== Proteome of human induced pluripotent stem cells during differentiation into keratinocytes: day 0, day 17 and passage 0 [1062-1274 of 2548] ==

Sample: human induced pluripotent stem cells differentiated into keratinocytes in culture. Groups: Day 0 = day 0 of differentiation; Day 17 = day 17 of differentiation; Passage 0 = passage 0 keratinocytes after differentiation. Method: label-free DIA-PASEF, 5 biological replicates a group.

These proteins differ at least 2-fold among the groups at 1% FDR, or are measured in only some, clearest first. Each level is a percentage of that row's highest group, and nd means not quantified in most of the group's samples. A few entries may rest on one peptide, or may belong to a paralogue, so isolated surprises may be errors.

  ERGIC1; Day 0 = 36, Day 17 = 100, Passage 0 = 57
  CXADR; Day 0 = 100, Day 17 = 49, Passage 0 = 25
  PSME2; Day 0 = 36, Day 17 = 78, Passage 0 = 100
  FGFR2; Day 0 = 49, Day 17 = 33, Passage 0 = 100
  EVI5L; Day 0 = 32, Day 17 = 94, Passage 0 = 100
  MBP; Day 0 = 20, Day 17 = 39, Passage 0 = 100
  HEBP2; Day 0 = 27, Day 17 = 100, Passage 0 = 32
  RAB3A; Day 0 = 100, Day 17 = 53, Passage 0 = 25
  TEX2; Day 0 = 27, Day 17 = 62, Passage 0 = 100
  LDHB; Day 0 = 100, Day 17 = 48, Passage 0 = 38
  SBF1; Day 0 = 38, Day 17 = 94, Passage 0 = 100
  RFC2; Day 0 = 100, Day 17 = 38, Passage 0 = 46
  DHX32; Day 0 = 25, Day 17 = 100, Passage 0 = 73
  JMJD1C; Day 0 = 100, Day 17 = 33, Passage 0 = 40
  IFT122; Day 0 = 100, Day 17 = 37, Passage 0 = 56
  CARMIL1; Day 0 = 49, Day 17 = 40, Passage 0 = 100
  AP1S2; Day 0 = 100, Day 17 = 44, Passage 0 = 29
  WDR37; Day 0 = 34, Day 17 = 75, Passage 0 = 100
  NOP2; Day 0 = 100, Day 17 = 35, Passage 0 = 55
  ARRB2; Day 0 = 100, Day 17 = 28, Passage 0 = 32
  FASTKD2; Day 0 = 100, Day 17 = 37, Passage 0 = 51
  ACAD8; Day 0 = 100, Day 17 = 38, Passage 0 = 50
  PARP2; Day 0 = 100, Day 17 = 36, Passage 0 = 43
  PSRC1; Day 0 = 100, Day 17 = 24, Passage 0 = 29
  TDRKH; Day 0 = 100, Day 17 = 42, Passage 0 = 33
  ZMYND8; Day 0 = 100, Day 17 = 43, Passage 0 = 42
  ZFP36L2; Day 0 = 53, Day 17 = 35, Passage 0 = 100
  AKTIP; Day 0 = 35, Day 17 = 100, Passage 0 = 86
  GNS; Day 0 = 36, Day 17 = 100, Passage 0 = 43
  CRYBG1; Day 0 = 44, Day 17 = 30, Passage 0 = 100
  NHLRC3; Day 0 = 40, Day 17 = 100, Passage 0 = 39
  SEMA3A; Day 0 = 32, Day 17 = 100, Passage 0 = 34
  SMARCC1; Day 0 = 100, Day 17 = 44, Passage 0 = 44
  RMDN2; Day 0 = 25, Day 17 = 23, Passage 0 = 100
  ADK; Day 0 = 41, Day 17 = 73, Passage 0 = 100
  WWC3; Day 0 = 31, Day 17 = 100, Passage 0 = 95
  BDH1; Day 0 = 49, Day 17 = 100, Passage 0 = 36
  G3BP1; Day 0 = 100, Day 17 = 38, Passage 0 = 52
  AP1M1; Day 0 = 40, Day 17 = 100, Passage 0 = 99
  NEXN; Day 0 = 38, Day 17 = 38, Passage 0 = 100
  TLN1; Day 0 = 43, Day 17 = 86, Passage 0 = 100
  PUS1; Day 0 = 100, Day 17 = 40, Passage 0 = 41
  ZNF217; Day 0 = 100, Day 17 = 29, Passage 0 = 31
  ERGIC2; Day 0 = 39, Day 17 = 100, Passage 0 = 100
  PPP1R14A; Day 0 = 23, Day 17 = 38, Passage 0 = 100
  DPYSL4; Day 0 = 100, Day 17 = 36, Passage 0 = 25
  FKBP4; Day 0 = 100, Day 17 = 62, Passage 0 = 38
  STXBP2; Day 0 = 41, Day 17 = 100, Passage 0 = 71
  SPOUT1; Day 0 = 100, Day 17 = 38, Passage 0 = 53
  KIF13B; Day 0 = 65, Day 17 = 100, Passage 0 = 38
  ABCB8; Day 0 = 36, Day 17 = 100, Passage 0 = 62
  LMAN1; Day 0 = 40, Day 17 = 100, Passage 0 = 54
  FAM91A1; Day 0 = 42, Day 17 = 100, Passage 0 = 89
  APOL2; Day 0 = 28, Day 17 = 83, Passage 0 = 100
  AMT; Day 0 = 100, Day 17 = 95, Passage 0 = 40
  RAB24; Day 0 = 34, Day 17 = 100, Passage 0 = 47
  TYW3; Day 0 = 100, Day 17 = 44, Passage 0 = 36
  PCBP4; Day 0 = 26, Day 17 = 60, Passage 0 = 100
  OCLN; Day 0 = 82, Day 17 = 100, Passage 0 = 29
  ZDHHC21; Day 0 = 33, Day 17 = 100, Passage 0 = 62
  HLA-E; Day 0 = 37, Day 17 = 90, Passage 0 = 100
  DHX36; Day 0 = 100, Day 17 = 41, Passage 0 = 56
  ATOX1; Day 0 = 29, Day 17 = 88, Passage 0 = 100
  SEC22B; Day 0 = 39, Day 17 = 92, Passage 0 = 100
  LEPROT; Day 0 = 21, Day 17 = 84, Passage 0 = 100
  ST14; Day 0 = 29, Day 17 = 100, Passage 0 = 59
  SEC24D; Day 0 = 43, Day 17 = 100, Passage 0 = 92
  MYEF2; Day 0 = 100, Day 17 = 98, Passage 0 = 42
  GPRC5B; Day 0 = 100, Day 17 = 35, Passage 0 = 47
  CMTM3; Day 0 = 17, Day 17 = 100, Passage 0 = 53
  SOX13; Day 0 = 100, Day 17 = 34, Passage 0 = 26
  PDIA5; Day 0 = 38, Day 17 = 100, Passage 0 = 86
  DPH2; Day 0 = 100, Day 17 = 40, Passage 0 = 72
  CSE1L; Day 0 = 100, Day 17 = 43, Passage 0 = 57
  FASTKD3; Day 0 = 100, Day 17 = 34, Passage 0 = 43
  TTC27; Day 0 = 100, Day 17 = 40, Passage 0 = 53
  PPP1R18; Day 0 = 36, Day 17 = 41, Passage 0 = 100
  PSME1; Day 0 = 37, Day 17 = 89, Passage 0 = 100
  NT5C2; Day 0 = 43, Day 17 = 100, Passage 0 = 60
  HSD17B8; Day 0 = 32, Day 17 = 100, Passage 0 = 68
  AKAP1; Day 0 = 100, Day 17 = 30, Passage 0 = 49
  RAB22A; Day 0 = 38, Day 17 = 100, Passage 0 = 100
  RRAGC; Day 0 = 38, Day 17 = 100, Passage 0 = 68
  ZNF3; Day 0 = 100, Day 17 = 39, Passage 0 = 43
  TCEA1; Day 0 = 100, Day 17 = 37, Passage 0 = 40
  DNAJB2; Day 0 = 21, Day 17 = 78, Passage 0 = 100
  SLC39A1; Day 0 = 46, Day 17 = 100, Passage 0 = 29
  ARRDC1; Day 0 = 25, Day 17 = 100, Passage 0 = 67
  TMEM179B; Day 0 = 24, Day 17 = 84, Passage 0 = 100
  EFNB1; Day 0 = 25, Day 17 = 78, Passage 0 = 100
  PEX11B; Day 0 = 35, Day 17 = 90, Passage 0 = 100
  CASKIN2; Day 0 = 32, Day 17 = 50, Passage 0 = 100
  PLOD2; Day 0 = 37, Day 17 = 42, Passage 0 = 100
  ACTR2; Day 0 = 36, Day 17 = 93, Passage 0 = 100
  CUSTOS; Day 0 = 100, Day 17 = 30, Passage 0 = 61
  NDC80; Day 0 = 100, Day 17 = 37, Passage 0 = 41
  CKAP4; Day 0 = 32, Day 17 = 100, Passage 0 = 91
  NIT1; Day 0 = 42, Day 17 = 100, Passage 0 = 91
  BST2; Day 0 = 58, Day 17 = 27, Passage 0 = 100
  JPT1; Day 0 = 100, Day 17 = 32, Passage 0 = 94
  MTREX; Day 0 = 100, Day 17 = 42, Passage 0 = 45
  POLR2I; Day 0 = 100, Day 17 = 25, Passage 0 = 60
  BASP1; Day 0 = 43, Day 17 = 100, Passage 0 = 17
  HSD3B7; Day 0 = 31, Day 17 = 100, Passage 0 = 39
  LARS1; Day 0 = 100, Day 17 = 41, Passage 0 = 51
  ABCD1; Day 0 = 32, Day 17 = 100, Passage 0 = 67
  PDXP; Day 0 = 100, Day 17 = 42, Passage 0 = 45
  SUPT16H; Day 0 = 100, Day 17 = 42, Passage 0 = 42
  MECP2; Day 0 = 40, Day 17 = 100, Passage 0 = 87
  ATP2A2; Day 0 = 42, Day 17 = 69, Passage 0 = 100
  TAX1BP3; Day 0 = 33, Day 17 = 100, Passage 0 = 92
  SOWAHC; Day 0 = 33, Day 17 = 46, Passage 0 = 100
  TSR3; Day 0 = 100, Day 17 = 28, Passage 0 = 46
  NME4; Day 0 = 100, Day 17 = 42, Passage 0 = 58
  PDXK; Day 0 = 42, Day 17 = 92, Passage 0 = 100
  GSK3B; Day 0 = 38, Day 17 = 68, Passage 0 = 100
  RNF31; Day 0 = 39, Day 17 = 59, Passage 0 = 100
  AP1S1; Day 0 = 35, Day 17 = 100, Passage 0 = 76
  VWA5A; Day 0 = 42, Day 17 = 100, Passage 0 = 46
  NSD1; Day 0 = 100, Day 17 = 38, Passage 0 = 38
  FAN1; Day 0 = 32, Day 17 = 100, Passage 0 = 66
  ZNF121; Day 0 = 100, Day 17 = 39, Passage 0 = 41
  PSAT1; Day 0 = 100, Day 17 = 43, Passage 0 = 31
  FCHO2; Day 0 = 35, Day 17 = 100, Passage 0 = 82
  ZFYVE19; Day 0 = 27, Day 17 = 100, Passage 0 = 67
  SEC16A; Day 0 = 43, Day 17 = 98, Passage 0 = 100
  CRELD1; Day 0 = 37, Day 17 = 100, Passage 0 = 69
  PPP1R9B; Day 0 = 36, Day 17 = 97, Passage 0 = 100
  EPCAM; Day 0 = 86, Day 17 = 100, Passage 0 = 31
  CNNM4; Day 0 = 37, Day 17 = 100, Passage 0 = 64
  KANK1; Day 0 = 34, Day 17 = 90, Passage 0 = 100
  GAB1; Day 0 = 32, Day 17 = 100, Passage 0 = 98
  ARPIN; Day 0 = 32, Day 17 = 64, Passage 0 = 100
  NSD2; Day 0 = 100, Day 17 = 41, Passage 0 = 46
  TRIM59; Day 0 = 100, Day 17 = 36, Passage 0 = 58
  KIF20B; Day 0 = 100, Day 17 = 35, Passage 0 = 43
  DDX31; Day 0 = 100, Day 17 = 41, Passage 0 = 73
  KAT7; Day 0 = 100, Day 17 = 43, Passage 0 = 41
  SLC1A5; Day 0 = 100, Day 17 = 30, Passage 0 = 32
  TAF1C; Day 0 = 100, Day 17 = 36, Passage 0 = 34
  CHCHD6; Day 0 = 37, Day 17 = 67, Passage 0 = 100
  CAD; Day 0 = 100, Day 17 = 45, Passage 0 = 53
  LMAN2; Day 0 = 41, Day 17 = 100, Passage 0 = 72
  MICAL3; Day 0 = 35, Day 17 = 61, Passage 0 = 100
  ARPC3; Day 0 = 40, Day 17 = 100, Passage 0 = 81
  TMED4; Day 0 = 43, Day 17 = 100, Passage 0 = 55
  ABCD3; Day 0 = 41, Day 17 = 96, Passage 0 = 100
  LGALS1; Day 0 = 27, Day 17 = 24, Passage 0 = 100
  SIPA1L2; Day 0 = 42, Day 17 = 53, Passage 0 = 100
  TBC1D2B; Day 0 = 38, Day 17 = 56, Passage 0 = 100
  CDKAL1; Day 0 = 100, Day 17 = 39, Passage 0 = 49
  TOM1L1; Day 0 = 39, Day 17 = 54, Passage 0 = 100
  RFC3; Day 0 = 100, Day 17 = 44, Passage 0 = 54
  RGPD5; Day 0 = 100, Day 17 = 48, Passage 0 = 36
  NQO2; Day 0 = 100, Day 17 = 38, Passage 0 = 40
  SULT1A1; Day 0 = 67, Day 17 = 100, Passage 0 = 36
  USP13; Day 0 = 100, Day 17 = 51, Passage 0 = 38
  IDH3G; Day 0 = 40, Day 17 = 100, Passage 0 = 98
  GSTT2/GSTT2B; Day 0 = 38, Day 17 = 72, Passage 0 = 100
  UTP25; Day 0 = 100, Day 17 = 39, Passage 0 = 57
  CNDP2; Day 0 = 42, Day 17 = 100, Passage 0 = 68
  ZNF770; Day 0 = 100, Day 17 = 28, Passage 0 = 51
  RAD18; Day 0 = 100, Day 17 = 26, Passage 0 = 34
  CTDSPL; Day 0 = 39, Day 17 = 91, Passage 0 = 100
  CA2; Day 0 = 36, Day 17 = 100, Passage 0 = 56
  PTPN6; Day 0 = 43, Day 17 = 100, Passage 0 = 91
  CTNNB1; Day 0 = 44, Day 17 = 100, Passage 0 = 86
  PCM1; Day 0 = 100, Day 17 = 46, Passage 0 = 46
  CRISPLD1; Day 0 = 35, Day 17 = 100, Passage 0 = 28
  ERP44; Day 0 = 43, Day 17 = 100, Passage 0 = 97
  ARHGEF18; Day 0 = 44, Day 17 = 94, Passage 0 = 100
  ACACA; Day 0 = 100, Day 17 = 43, Passage 0 = 57
  FKBP7; Day 0 = 32, Day 17 = 81, Passage 0 = 100
  MOB3B; Day 0 = 29, Day 17 = 54, Passage 0 = 100
  CTNNA1; Day 0 = 42, Day 17 = 100, Passage 0 = 84
  EZH2; Day 0 = 100, Day 17 = 36, Passage 0 = 39
  PCYT1A; Day 0 = 41, Day 17 = 93, Passage 0 = 100
  LAMC1; Day 0 = 41, Day 17 = 78, Passage 0 = 100
  RBPMS; Day 0 = 100, Day 17 = 42, Passage 0 = 32
  MAP7D3; Day 0 = 100, Day 17 = 33, Passage 0 = 55
  IGF2BP1; Day 0 = 100, Day 17 = 69, Passage 0 = 43
  TRIM32; Day 0 = 41, Day 17 = 57, Passage 0 = 100
  GINS4; Day 0 = 100, Day 17 = 34, Passage 0 = 23
  MRTFB; Day 0 = 41, Day 17 = 79, Passage 0 = 100
  HINT3; Day 0 = 38, Day 17 = 100, Passage 0 = 43
  EXTL2; Day 0 = 100, Day 17 = 61, Passage 0 = 41
  ARHGEF17; Day 0 = 33, Day 17 = 100, Passage 0 = 80
  LYAR; Day 0 = 100, Day 17 = 32, Passage 0 = 34
  SPINT1; Day 0 = 69, Day 17 = 100, Passage 0 = 41
  TRIML2; Day 0 = 100, Day 17 = 25, Passage 0 = 68
  ACP2; Day 0 = 41, Day 17 = 100, Passage 0 = 59
  SLC35E1; Day 0 = 29, Day 17 = 98, Passage 0 = 100
  SLC25A24; Day 0 = 37, Day 17 = 100, Passage 0 = 84
  UTP11; Day 0 = 100, Day 17 = 37, Passage 0 = 55
  DSC2; Day 0 = 29, Day 17 = 61, Passage 0 = 100
  GOSR2; Day 0 = 34, Day 17 = 67, Passage 0 = 100
  RTN4; Day 0 = 41, Day 17 = 100, Passage 0 = 95
  GART; Day 0 = 100, Day 17 = 42, Passage 0 = 62
  RNPEP; Day 0 = 40, Day 17 = 100, Passage 0 = 85
  ACAD9; Day 0 = 44, Day 17 = 100, Passage 0 = 84
  CAMK2G; Day 0 = 35, Day 17 = 100, Passage 0 = 52
  NEU1; Day 0 = 48, Day 17 = 100, Passage 0 = 29
  RPIA; Day 0 = 100, Day 17 = 94, Passage 0 = 36
  HEXB; Day 0 = 37, Day 17 = 100, Passage 0 = 50
  CTBP2; Day 0 = 100, Day 17 = 63, Passage 0 = 38
  CMTM6; Day 0 = 29, Day 17 = 100, Passage 0 = 78
  PPTC7; Day 0 = 37, Day 17 = 100, Passage 0 = 73
  TRAM1; Day 0 = 36, Day 17 = 100, Passage 0 = 84
  NCAPG2; Day 0 = 100, Day 17 = 33, Passage 0 = 41
  HPSE; Day 0 = 29, Day 17 = 100, Passage 0 = 77
  GEMIN8; Day 0 = 100, Day 17 = 34, Passage 0 = 43
  RAP2B; Day 0 = 37, Day 17 = 94, Passage 0 = 100
  ACYP1; Day 0 = 42, Day 17 = 100, Passage 0 = 49